Mouse lung metabolites (positive-mode LC-MS) after bilateral renal ischemia, sham surgery or no surgery, over one week

Ischemic acute kidney injury was induced in adult male C57BL/6 mice by clamping both renal pedicles for 22 minutes. Sham-operated mice received the same laparotomy without clamping, and unoperated mice served as a further control. Lungs were collected 4 hours, 24 hours or 7 days later, snap-frozen without perfusion, and profiled for polar metabolites. Kidney injury is known to provoke lung inflammation and neutrophil influx, similar to other causes of indirect lung injury.

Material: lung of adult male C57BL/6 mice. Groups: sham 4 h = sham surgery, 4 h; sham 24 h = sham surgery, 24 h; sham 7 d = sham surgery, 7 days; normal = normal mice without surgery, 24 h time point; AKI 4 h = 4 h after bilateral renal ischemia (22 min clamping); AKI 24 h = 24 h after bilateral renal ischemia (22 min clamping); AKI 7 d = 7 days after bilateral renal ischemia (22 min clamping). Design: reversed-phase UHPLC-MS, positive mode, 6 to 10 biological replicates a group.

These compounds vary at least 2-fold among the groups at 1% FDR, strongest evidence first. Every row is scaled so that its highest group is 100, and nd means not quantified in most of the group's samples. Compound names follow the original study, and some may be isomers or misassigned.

Name	sham 4 h	sham 24 h	sham 7 d	normal	AKI 4 h	AKI 24 h	AKI 7 d
Creatinine	20	19	11	20	33	100	21
Homocarnosine	68	26	27	22	100	60	49
N-Amidinoaspartic acid	28	19	16	17	36	100	62
4-Aminobenzoic acid	32	25	31	29	32	22	100
Hypotaurine	89	80	100	60	86	29	52
CAR 3:0	62	62	100	68	41	33	77
Valine	100	79	65	72	90	42	50
Aspartic acid	64	86	90	76	51	49	100
N6-Methyllysine	62	49	50	50	60	100	93
Epinephrine	71	76	100	94	65	38	90
Adenosine	94	70	100	49	60	44	82
Putrescine	45	36	32	40	57	100	39
O-Phosphoserine	83	98	88	54	39	43	100
6-Hydroxykynurenic acid	100	100	37	56	55	70	18
2,3-Bisphosphoglyceric acid	85	42	54	47	100	65	28
CAR 8:0	59	93	44	100	65	95	49
Glutathione disulfide	99	100	52	41	54	64	40
Phosphocreatine	36	54	57	61	65	100	91
Spermine	68	59	99	68	59	40	100

Creatinine, which the kidneys normally clear, is about five times its sham level in lung 24 hours after injury and has returned close to baseline by 7 days. This matches the expected course of loss and recovery of renal function. Putrescine and N-amidinoaspartic acid also peak at 24 hours. Because the lungs were not perfused, retained blood probably contributes to these uremic solutes.